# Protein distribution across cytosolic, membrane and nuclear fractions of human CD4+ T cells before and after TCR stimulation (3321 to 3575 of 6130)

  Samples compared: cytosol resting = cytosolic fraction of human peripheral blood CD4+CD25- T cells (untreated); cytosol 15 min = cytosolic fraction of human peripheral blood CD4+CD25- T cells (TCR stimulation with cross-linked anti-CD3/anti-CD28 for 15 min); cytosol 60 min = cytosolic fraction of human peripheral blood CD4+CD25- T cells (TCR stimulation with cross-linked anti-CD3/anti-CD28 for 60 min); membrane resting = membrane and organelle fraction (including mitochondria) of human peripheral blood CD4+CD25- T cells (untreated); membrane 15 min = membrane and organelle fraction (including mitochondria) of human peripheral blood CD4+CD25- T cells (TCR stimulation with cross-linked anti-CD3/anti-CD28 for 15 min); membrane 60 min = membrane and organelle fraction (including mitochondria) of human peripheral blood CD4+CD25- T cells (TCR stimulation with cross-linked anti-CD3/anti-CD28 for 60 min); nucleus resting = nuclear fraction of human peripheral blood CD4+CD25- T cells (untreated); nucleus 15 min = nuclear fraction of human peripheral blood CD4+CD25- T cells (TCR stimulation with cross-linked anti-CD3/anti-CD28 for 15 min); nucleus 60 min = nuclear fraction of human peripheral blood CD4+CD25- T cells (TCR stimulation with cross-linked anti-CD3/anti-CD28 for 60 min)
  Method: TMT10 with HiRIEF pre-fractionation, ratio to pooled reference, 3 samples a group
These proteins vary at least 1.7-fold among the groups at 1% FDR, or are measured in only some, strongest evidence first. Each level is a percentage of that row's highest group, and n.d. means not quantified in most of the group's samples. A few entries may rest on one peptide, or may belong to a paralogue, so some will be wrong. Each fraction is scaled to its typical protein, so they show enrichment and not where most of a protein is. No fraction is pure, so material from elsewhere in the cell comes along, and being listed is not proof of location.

Gene,Protein,cytosol resting,cytosol 15 min,cytosol 60 min,membrane resting,membrane 15 min,membrane 60 min,nucleus resting,nucleus 15 min,nucleus 60 min
ZNF831,Zinc finger protein 831,27,27,27,45,43,46,96,94,100
RABEP2,Rab GTPase-binding effector protein 2,90,94,100,43,43,38,34,27,34
DNAJC2,DnaJ homolog subfamily C member 2,99,100,96,35,35,32,32,33,39
PMF1,Polyamine-modulated factor 1,26,26,29,47,48,51,93,80,100
FOCAD,Focadhesin,95,100,96,36,35,36,34,31,42
STK11,serine/threonine kinase 11,100,94,96,39,46,39,21,25,18
SPG11,Spatacsin,100,88,98,43,42,37,27,27,33
PPIL1,Peptidyl-prolyl cis-trans isomerase-like 1,52,54,52,29,30,26,81,71,100
PEX1,Peroxisomal ATPase PEX1,26,27,25,94,90,100,32,40,26
LIX1L,LIX1-like protein,100,95,94,37,41,38,22,21,22
EVI2B,Protein EVI2B,25,26,26,93,94,100,42,41,31
CIAO1,Probable cytosolic iron-sulfur protein assembly protein CIAO1,100,100,99,32,33,28,48,44,59
CD2BP2,CD2 antigen cytoplasmic tail-binding protein 2,29,29,28,40,43,43,70,70,100
SPG21,Maspardin,40,43,41,95,91,100,27,35,15
SRA1,Steroid receptor RNA activator 1,95,96,100,31,34,32,27,28,26
DHX16,Pre-mRNA-splicing factor ATP-dependent RNA helicase DHX16,30,30,31,54,54,52,90,75,100
SLC7A5,Large neutral amino acids transporter small subunit 1,18,17,19,97,91,100,46,44,38
KRAS,GTPase KRas,18,20,21,100,90,96,44,43,30
MANF,Mesencephalic astrocyte-derived neurotrophic factor,31,31,31,94,91,100,50,47,44
PRKACA,cAMP-dependent protein kinase catalytic subunit alpha,95,98,100,52,49,47,35,35,40
NR2C2AP,Nuclear receptor 2C2-associated protein,93,97,100,31,30,25,28,18,20
SEPT8,septin 8,99,88,100,32,29,23,23,30,48
NUP155,Nuclear pore complex protein Nup155,26,25,25,71,62,73,100,94,93
ANP32B,Acidic leucine-rich nuclear phosphoprotein 32 family member B,100,100,96,66,72,73,38,36,36
RAB39B,Ras-related protein Rab-39B,32,28,28,100,93,100,43,46,31
CIAO2B,Cytosolic iron-sulfur assembly component 2B,86,87,100,29,31,23,26,21,29
SLC25A22,Mitochondrial glutamate carrier 1,33,37,34,94,94,100,49,50,39
LYPLA1,lysophospholipase I,100,98,98,66,65,61,29,32,39
CTSW,Cathepsin W,26,24,24,50,52,48,100,68,98
POGLUT1,Protein O-glucosyltransferase 1,27,29,26,93,83,100,50,49,45
DRAM2,DNA damage-regulated autophagy modulator protein 2,34,37,24,86,97,100,56,49,46
TIMM29,Mitochondrial import inner membrane translocase subunit Tim29,17,22,24,79,77,100,43,34,29
MX1,Interferon-induced GTP-binding protein Mx1,100,99,99,29,28,25,25,25,30
TAF7,Transcription initiation factor TFIID subunit 7,33,34,34,31,33,32,92,82,100
TTC14,Tetratricopeptide repeat protein 14,22,22,19,23,22,24,68,69,100
LLGL2,LLGL scribble cell polarity complex component 2,29,31,30,64,58,67,80,64,100
SPTAN1,"spectrin alpha, non-erythrocytic 1",22,21,21,23,26,27,100,64,98
PIGU,GPI-anchor transamidase component PIGU,17,19,17,93,85,100,47,39,23
EIF2B3,Translation initiation factor eIF2B subunit gamma,94,100,95,30,29,23,26,26,32
ZFYVE19,zinc finger FYVE-type containing 19,100,99,95,38,39,35,32,32,37
CDC23,Cell division cycle protein 23 homolog,55,56,57,27,28,25,94,67,100
PDLIM5,PDZ and LIM domain protein 5,99,98,100,31,28,26,24,21,32
WDR45,WD repeat domain 45,84,100,94,36,28,27,16,23,13
FMC1,Protein FMC1 homolog,30,27,32,97,100,96,50,50,48
WIPF1,WAS/WASL-interacting protein family member 1,97,94,100,30,29,24,26,27,22
SAP130,Histone deacetylase complex subunit SAP130,16,15,19,22,27,23,80,63,100
NAA30,N-alpha-acetyltransferase 30,84,79,100,31,28,25,31,32,35
SEC22A,"SEC22 homolog A, vesicle trafficking protein",22,25,30,96,87,100,46,51,35
NEPRO,Nucleolus and neural progenitor protein,23,24,23,32,35,34,79,81,100
TKT,Transketolase,99,92,100,38,41,36,30,28,39
FCF1,FCF1 rRNA-processing protein,32,30,28,37,37,39,88,88,100
ACTR6,ARP6 actin-related protein 6 homolog,23,22,23,19,23,19,72,65,100
TRAPPC11,Trafficking protein particle complex subunit 11,91,100,100,38,42,35,29,29,34
POLRMT,"DNA-directed RNA polymerase, mitochondrial",33,30,29,89,88,100,75,63,70
ADCK2,aarF domain containing kinase 2,22,24,24,90,94,100,46,53,34
RCSD1,CapZ-interacting protein,96,100,95,29,27,24,27,27,37
GIMAP1,GTPase IMAP family member 1,28,31,30,84,86,100,55,53,51
VCPKMT,Protein N-lysine methyltransferase METTL21D,91,94,100,36,39,36,28,30,32
EEA1,Early endosome antigen 1,99,97,100,63,66,60,31,32,29
RASSF3,Ras association domain family member 3,100,98,98,71,74,75,37,39,30
NDUFA7,NADH:ubiquinone oxidoreductase subunit A7,20,20,22,98,100,100,43,40,27
POTEJ,POTE ankyrin domain family member J,94,93,100,30,33,26,28,30,37
RMDN3,Regulator of microtubule dynamics protein 3,16,16,19,97,92,100,41,40,33
DBR1,Lariat debranching enzyme,100,95,95,64,68,67,36,38,36
MED20,Mediator of RNA polymerase II transcription subunit 20,26,28,34,42,42,45,76,78,100
F11R,Junctional adhesion molecule A,32,30,36,96,89,100,49,52,44
PRCP,Lysosomal Pro-X carboxypeptidase,96,100,93,54,49,51,37,34,40
VWA5A,von Willebrand factor A domain-containing protein 5A,97,99,100,33,35,30,27,29,33
GTF2H1,General transcription factor IIH subunit 1,22,23,22,34,35,35,63,81,100
BECN1,Beclin-1,97,96,100,75,67,69,36,41,33
KIF3A,Kinesin-like protein KIF3A,93,98,100,31,29,27,23,30,33
ECSIT,"Evolutionarily conserved signaling intermediate in Toll pathway, mitochondrial",30,32,28,99,100,98,38,42,33
EIF2AK2,"Interferon-induced, double-stranded RNA-activated protein kinase",100,98,100,38,39,33,46,44,58
NUDT19,Acyl-coenzyme A diphosphatase NUDT19,24,22,21,94,80,100,43,44,40
PCYOX1L,Prenylcysteine oxidase 1-like,23,18,29,93,87,100,36,32,26
DAPP1,dual adaptor of phosphotyrosine and 3-phosphoinositides 1,96,96,100,32,37,29,41,37,44
UQCRFS1,"Cytochrome b-c1 complex subunit Rieske, mitochondrial",31,29,29,84,87,100,43,43,36
MRPL48,Large ribosomal subunit protein mL48,31,31,26,96,89,100,44,49,36
SNX18,Sorting nexin-18,100,100,98,39,39,31,34,32,36
PMPCB,Mitochondrial-processing peptidase subunit beta,27,24,19,88,84,100,46,53,42
RPLP2,Large ribosomal subunit protein P2,100,100,100,53,50,49,38,37,41
DHX35,Probable ATP-dependent RNA helicase DHX35,33,31,30,48,50,53,78,75,100
GSK3B,Glycogen synthase kinase-3 beta,87,100,98,35,34,33,22,26,33
COX7C,cytochrome c oxidase subunit 7C,17,19,20,69,94,100,37,34,34
SHC1,SHC-transforming protein 1,97,100,97,60,63,58,32,34,35
THAP12,52 kDa repressor of the inhibitor of the protein kinase,34,30,31,46,46,50,87,74,100
LRRC8C,Volume-regulated anion channel subunit LRRC8C,31,37,30,91,88,100,86,78,91
EEF1D,Elongation factor 1-delta,85,69,100,35,35,38,31,28,39
TBCC,Tubulin-specific chaperone C,92,95,100,34,31,29,24,25,25
MCM3AP,Germinal-center associated nuclear protein,20,21,19,17,22,18,100,69,97
SLC30A1,Proton-coupled zinc antiporter SLC30A1,24,24,26,85,87,100,67,66,76
TIMMDC1,"Complex I assembly factor TIMMDC1, mitochondrial",30,25,30,89,91,100,42,43,35
UXS1,UDP-glucuronic acid decarboxylase 1,25,27,25,84,79,100,52,64,61
TMED3,Transmembrane emp24 domain-containing protein 3,29,30,26,100,83,93,60,63,74
RBM3,RNA-binding protein 3,27,27,30,53,45,52,96,85,100
TSTD1,Thiosulfate:glutathione sulfurtransferase,94,93,100,38,36,33,29,30,35
DGUOK,"Deoxyguanosine kinase, mitochondrial",33,33,34,95,93,100,43,48,37
ALAD,Delta-aminolevulinic acid dehydratase,93,90,100,40,37,34,32,37,39
ASDURF,ASNSD1 upstream open reading frame protein,89,100,94,40,39,35,30,30,26
PIK3R4,Phosphoinositide 3-kinase regulatory subunit 4,96,97,100,64,60,61,34,39,33
CERS2,ceramide synthase 2,36,30,38,93,84,100,46,49,42
FYB,FYN binding protein,97,100,100,66,61,60,38,36,41
CBLB,Cbl proto-oncogene B,100,96,94,54,58,53,34,36,32
ARHGAP30,Rho GTPase-activating protein 30,96,100,99,73,67,70,37,38,35
NSL1,Kinetochore-associated protein NSL1 homolog,30,28,33,47,48,49,99,82,100
TNFRSF13C,Tumor necrosis factor receptor superfamily member 13C,26,25,26,100,89,95,43,49,42
SENP1,Sentrin-specific protease 1,18,12,12,10,14,12,49,57,100
LMO7,LIM domain 7,25,25,23,20,21,20,48,49,100
RPS6KA5,Ribosomal protein S6 kinase alpha-5,100,99,99,44,49,44,36,33,36
SASH3,SAM and SH3 domain-containing protein 3,100,100,97,40,38,34,40,34,50
ORC4,Origin recognition complex subunit 4,32,30,34,64,65,70,77,77,100
CD44,CD44 antigen,33,32,33,93,91,100,55,54,46
PAPD5,PAP associated domain containing 5,16,15,14,24,24,26,100,69,89
CLNS1A,Methylosome subunit pICln,98,96,100,37,35,29,35,37,44
PEA15,Astrocytic phosphoprotein PEA-15,99,100,91,29,26,24,28,30,44
DCTN6,Dynactin subunit 6,94,100,96,32,29,24,36,35,44
RIC8A,Chaperone Ric-8A,100,92,99,36,37,32,37,33,38
ELP6,Elongator complex protein 6,98,98,100,32,32,25,19,19,17
NFX1,"nuclear transcription factor, X-box binding 1",97,100,95,35,35,32,33,39,47
ZCCHC17,Zinc finger CCHC domain-containing protein 17,30,29,29,55,61,57,93,79,100
POMP,Proteasome maturation protein,94,94,100,41,38,35,25,27,32
RAB8A,Ras-related protein Rab-8A,29,28,27,97,100,100,50,45,40
GK,Glycerol kinase,29,26,30,93,86,100,44,51,47
AIMP2,Aminoacyl tRNA synthase complex-interacting multifunctional protein 2,96,99,100,34,31,29,31,34,36
NIT1,Deaminated glutathione amidase,95,94,100,66,59,54,33,32,29
IGF2R,Cation-independent mannose-6-phosphate receptor,36,33,34,92,94,100,58,54,53
COQ10B,coenzyme Q10B,19,24,24,92,82,100,60,57,54
PPFIA1,Liprin-alpha-1,100,94,99,48,44,41,35,33,43
ARF3,ADP-ribosylation factor 3,100,97,100,50,48,47,25,29,24
RPL28,Large ribosomal subunit protein eL28,95,100,89,42,44,43,41,35,41
CARS2,"Probable cysteine--tRNA ligase, mitochondrial",29,32,30,100,93,95,51,48,39
CBX6,chromobox 6,14,14,15,23,25,26,77,54,100
ADPRS,ADP-ribosylhydrolase ARH3,95,93,100,52,53,47,40,35,37
FN3K,Fructosamine-3-kinase,100,99,97,36,36,36,26,28,26
FHOD1,FH1/FH2 domain-containing protein 1,97,96,100,44,44,41,38,35,42
GTPBP4,GTP-binding protein 4,33,35,33,47,50,55,95,83,100
TOR1A,Torsin-1A,20,21,21,98,89,100,34,36,24
TADA2B,Transcriptional adapter 2-beta,17,19,12,18,18,19,71,73,100
ASB9,ankyrin repeat and SOCS box containing 9,76,86,62,28,29,18,100,64,100
COPB2,Coatomer subunit beta',100,99,97,57,55,56,35,34,36
CYB5R4,Cytochrome b5 reductase 4,98,100,99,32,27,22,26,26,29
CSRP1,Cysteine and glycine-rich protein 1,100,98,100,34,35,30,23,22,24
DDB1,DNA damage-binding protein 1,43,44,45,32,32,31,77,75,100
TSC1,Hamartin,95,95,100,35,33,31,40,29,41
MAN1C1,"Mannosyl-oligosaccharide 1,2-alpha-mannosidase IC",25,28,27,88,77,100,44,48,41
LRRC8A,Volume-regulated anion channel subunit LRRC8A,29,23,28,75,70,84,86,81,100
SNRNP27,U4/U6.U5 small nuclear ribonucleoprotein 27 kDa protein,26,25,26,43,49,49,90,88,100
DOCK8,Dedicator of cytokinesis protein 8,31,31,29,39,37,40,85,72,100
HEATR5B,HEAT repeat-containing protein 5B,98,100,98,41,39,36,33,30,34
COQ8A,"Atypical kinase COQ8A, mitochondrial",27,29,27,92,83,100,43,45,38
SYNGR2,Synaptogyrin-2,38,38,38,92,86,100,40,39,34
CEP41,Centrosomal protein of 41 kDa,47,44,44,24,24,19,88,79,100
HMGB1,High mobility group protein B1,100,99,97,66,67,71,37,36,36
DNASE2,Deoxyribonuclease-2-alpha,89,100,94,58,55,62,36,35,34
ZBTB38,Zinc finger and BTB domain-containing protein 38,11,13,13,11,11,12,100,77,78
LLPH,Protein LLP homolog,30,30,33,63,56,67,100,80,98
AACS,Acetoacetyl-CoA synthetase,92,100,93,28,32,25,23,35,43
TMED1,Transmembrane emp24 domain-containing protein 1,16,17,21,92,85,100,34,43,29
PSMC1,26S proteasome regulatory subunit 4,100,99,100,49,49,47,37,36,44
DDX56,Probable ATP-dependent RNA helicase DDX56,30,30,29,35,32,30,81,73,100
RCN2,Reticulocalbin-2,25,23,22,93,85,100,38,40,35
NSF,N-ethylmaleimide sensitive factor,34,35,39,90,90,100,44,49,43
MRPS7,Small ribosomal subunit protein uS7m,22,25,26,88,87,100,42,48,40
PTEN,"Phosphatidylinositol 3,4,5-trisphosphate 3-phosphatase and dual-specificity protein phosphatase PTEN",95,98,100,33,31,30,25,28,26
CARMIL1,F-actin-uncapping protein LRRC16A,95,97,100,31,31,27,27,26,35
MOCS2,Molybdopterin synthase catalytic subunit,93,100,92,33,30,29,16,18,27
FSCN1,Fascin,99,90,100,35,33,26,41,30,39
HEXB,Beta-hexosaminidase subunit beta,100,97,97,57,54,60,30,34,37
AKAP13,A-kinase anchor protein 13,95,100,98,39,38,34,37,34,39
BTF3L4,Transcription factor BTF3 homolog 4,97,100,96,34,35,31,33,32,44
ERAP2,Endoplasmic reticulum aminopeptidase 2,38,38,35,94,81,100,37,35,28
RPS3A,Small ribosomal subunit protein eS1,97,100,97,40,40,36,44,41,52
UBE2J2,ubiquitin conjugating enzyme E2 J2,20,23,21,90,78,100,35,50,26
CUL1,Cullin-1,99,100,98,46,45,42,34,33,33
TXNL4A,Thioredoxin-like protein 4A,27,28,26,41,41,43,72,81,100
TOE1,Target of EGR1 protein 1,33,34,32,60,63,67,87,84,100
ARCN1,Coatomer subunit delta,100,100,99,54,52,53,36,35,38
EIF2D,Eukaryotic translation initiation factor 2D,100,98,93,39,41,38,32,37,42
RCC1L,RCC1-like G exchanging factor-like protein,33,32,31,94,90,100,78,80,86
KLF3,Krueppel-like factor 3,9,9,12,27,26,27,74,78,100
COA6,Cytochrome c oxidase assembly factor 6 homolog,18,19,18,93,82,100,19,25,10
AKR1C3,Aldo-keto reductase family 1 member C3,84,90,100,25,23,17,16,17,26
C19orf25,UPF0449 protein C19orf25,31,29,30,87,100,99,45,44,37
AFG2B,ATPase family gene 2 protein homolog B,98,100,97,37,34,32,39,33,35
OCIAD1,OCIA domain-containing protein 1,30,31,28,93,92,100,48,53,53
LRCH4,Leucine-rich repeat and calponin homology domain-containing protein 4,23,24,23,33,33,36,84,78,100
SPECC1L-ADORA2A,SPECC1L-ADORA2A readthrough (NMD candidate),43,46,44,27,29,28,85,71,100
UBE2M,NEDD8-conjugating enzyme Ubc12,98,99,100,39,38,33,35,34,35
TRAV9-1,T cell receptor alpha variable 9-1,21,24,26,95,87,100,70,79,74
AGMAT,"Guanidino acid hydrolase, mitochondrial",22,22,23,95,90,100,39,37,28
MAN2C1,Alpha-mannosidase 2C1,95,88,100,35,37,31,37,30,38
TRPV2,Transient receptor potential cation channel subfamily V member 2,28,27,27,84,85,100,62,64,65
MED13,Mediator of RNA polymerase II transcription subunit 13,17,26,26,43,42,46,77,60,100
DYNLT1,dynein light chain Tctex-type 1,93,100,80,21,21,22,50,31,56
CAPZB,capping actin protein of muscle Z-line beta subunit,100,97,98,38,38,35,39,40,50
CIB1,Calcium and integrin-binding protein 1,33,34,33,85,82,100,48,46,50
ZNF276,Zinc finger protein 276,27,25,26,49,51,56,83,100,99
PTPRCAP,Protein tyrosine phosphatase receptor type C-associated protein,34,34,34,84,85,100,55,55,50
PDLIM2,PDZ and LIM domain protein 2,98,98,100,51,49,49,34,33,36
TRAV8-3,T cell receptor alpha variable 8-3,23,22,25,84,83,100,64,61,49
ENPP4,Bis(5'-adenosyl)-triphosphatase ENPP4,42,43,36,96,97,100,44,47,34
UBIAD1,UbiA prenyltransferase domain-containing protein 1,20,21,22,86,87,100,31,34,23
SNAP23,Synaptosomal-associated protein 23,34,34,34,88,89,100,47,45,47
EXOC1,Exocyst complex component 1,96,100,98,52,53,52,33,32,39
FAU,Finkel-Biskis-Reilly murine sarcoma virus (FBR-MuSV) ubiquitously expressed,96,100,87,29,30,23,48,35,46
ZNF644,Zinc finger protein 644,17,20,22,21,20,19,100,99,95
MRI1,Methylthioribose-1-phosphate isomerase,99,100,100,38,37,32,27,29,34
DENND1C,DENN domain-containing protein 1C,97,97,100,62,60,55,37,37,38
ANKRD28,Serine/threonine-protein phosphatase 6 regulatory ankyrin repeat subunit A,96,100,98,36,35,28,26,26,41
LRPAP1,LDL receptor related protein associated protein 1,30,32,30,95,98,100,49,45,47
PLPBP,Pyridoxal phosphate homeostasis protein,96,99,100,51,54,47,35,34,36
DPP7,Dipeptidyl peptidase 2,100,97,95,47,46,51,31,31,37
SEC16A,Protein transport protein Sec16A,95,98,100,42,39,37,36,38,42
MCTP2,Multiple C2 and transmembrane domain-containing protein 2,27,28,29,96,96,100,89,71,71
STX6,Syntaxin-6,37,38,31,91,93,100,38,43,42
UNC119B,Protein unc-119 homolog B,97,100,99,39,42,35,30,35,28
PIP4K2C,Phosphatidylinositol 5-phosphate 4-kinase type-2 gamma,99,95,100,44,42,41,39,38,50
CDIPT,CDP-diacylglycerol--inositol 3-phosphatidyltransferase,29,32,31,95,90,100,48,45,58
XPO5,Exportin-5,98,100,95,43,43,41,39,38,42
TMEM68,DGAT1/2-independent enzyme synthesizing storage lipids,29,26,27,93,99,100,33,42,36
ARHGAP15,Rho GTPase-activating protein 15,95,95,100,36,36,31,48,55,65
FAM168A,Protein FAM168A,83,69,100,25,25,32,30,20,22
TMED7,Transmembrane emp24 domain-containing protein 7,24,26,25,87,90,100,42,48,47
APTX,Aprataxin,26,28,28,37,39,40,80,99,100
SLC44A2,Choline transporter-like protein 2,36,38,41,100,85,100,49,50,45
TBC1D20,TBC1 domain family member 20,19,19,20,89,92,100,53,45,41
CTSG,Cathepsin G,18,17,17,25,24,28,100,69,78
API5,Apoptosis inhibitor 5,30,29,29,34,35,38,71,73,100
BRD4,Bromodomain-containing protein 4,27,29,29,76,75,84,99,93,100
HPS3,BLOC-2 complex member HPS3,100,97,93,41,40,36,29,30,37
SEC24A,Protein transport protein Sec24A,100,100,97,30,33,29,31,28,38
LIN52,lin-52 DREAM MuvB core complex component,38,34,36,78,80,88,97,89,100
PLCG1,"1-phosphatidylinositol 4,5-bisphosphate phosphodiesterase gamma-1",98,94,100,32,35,28,31,28,33
PRPF31,U4/U6 small nuclear ribonucleoprotein Prp31,28,30,30,46,47,50,83,72,100
NUDT12,NAD-capped RNA hydrolase NUDT12,100,96,85,27,29,28,23,22,33
TNFRSF1B,Tumor necrosis factor receptor superfamily member 1B,24,31,24,100,90,96,64,56,47
TBC1D15,TBC1 domain family member 15,99,100,98,73,73,71,35,36,34
TAP2,"transporter 2, ATP-binding cassette, sub-family B (MDR/TAP)",22,19,18,77,83,100,46,45,44
HACD3,Very-long-chain (3R)-3-hydroxyacyl-CoA dehydratase 3,24,28,24,96,94,100,60,56,55
SYTL1,Synaptotagmin-like protein 1,35,35,34,94,91,100,59,55,58
CARD8,Caspase recruitment domain-containing protein 8,93,98,100,28,28,24,27,25,30
TBL2,transducin (beta)-like 2,32,33,31,89,92,100,93,89,99
PRKD2,Serine/threonine-protein kinase D2,99,100,98,34,32,32,35,31,37
SLC1A4,Neutral amino acid transporter A,26,24,26,87,100,97,44,46,38
CTH,Cystathionine gamma-lyase,95,99,100,30,32,29,28,28,28
BNIP3L,BCL2/adenovirus E1B 19 kDa protein-interacting protein 3-like,25,20,22,100,76,86,60,57,58
EXD2,Exonuclease 3'-5' domain-containing protein 2,31,30,35,93,91,100,80,66,75
TRAF3IP3,TRAF3 interacting protein 3,16,16,15,95,100,97,37,49,40
AP3D1,adaptor related protein complex 3 delta 1 subunit,91,98,100,55,52,52,40,36,40
KIF5C,Kinesin heavy chain isoform 5C,98,100,98,34,34,30,27,29,28
NCK2,Cytoplasmic protein NCK2,92,92,100,43,44,40,32,29,24
METTL13,eEF1A lysine and N-terminal methyltransferase,95,95,100,35,36,32,34,34,39
VAMP8,Vesicle-associated membrane protein 8,32,30,29,100,89,98,47,50,46
MAP3K4,mitogen-activated protein kinase kinase kinase 4,99,100,97,37,36,33,34,32,35
ARAF,Serine/threonine-protein kinase A-Raf,100,97,98,37,36,34,42,34,38